# Metabolite levels in shoots of wild-type, tt4 and mto1 Arabidopsis thaliana seedlings

Aerial parts of 18-day-old Arabidopsis thaliana Col-0 plants grown on sucrose-containing MS agar were profiled by GC-TOF/MS after trimethylsilyl derivatization. Wild-type plants were compared with two mutants in the same background that look normal under these conditions. The mto1 mutant carries a lesion in cystathionine gamma-synthase that removes its feedback regulation, so soluble methionine overaccumulates. The tt4 mutant lacks chalcone synthase, the first committed enzyme of flavonoid biosynthesis.

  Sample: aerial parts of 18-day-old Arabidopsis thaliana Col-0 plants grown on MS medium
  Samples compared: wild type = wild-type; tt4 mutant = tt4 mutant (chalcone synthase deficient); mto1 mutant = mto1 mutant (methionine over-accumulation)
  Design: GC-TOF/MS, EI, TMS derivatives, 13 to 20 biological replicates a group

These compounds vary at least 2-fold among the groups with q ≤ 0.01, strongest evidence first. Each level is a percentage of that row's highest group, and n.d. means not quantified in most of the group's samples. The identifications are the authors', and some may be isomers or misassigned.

compound	wild type	tt4 mutant	mto1 mutant
Homocysteine	2	2	100
Methionine	3	3	100
Methionine sulfone	8	9	100
Fructose 6-phosphate	47	41	100
Ornithine	44	45	100
Arginine	43	45	100
Pipecolic acid	100	66	48

Methionine, its precursor homocysteine and methionine sulfone all peak in mto1, with wild type and tt4 at under a tenth of that level, as expected from deregulated methionine synthesis; methionine sulfone may partly form from methionine oxidation during sample handling. Ornithine, arginine and fructose 6-phosphate are also about twice as high in mto1. Pipecolic acid, a lysine-derived defence signal, is highest in wild type.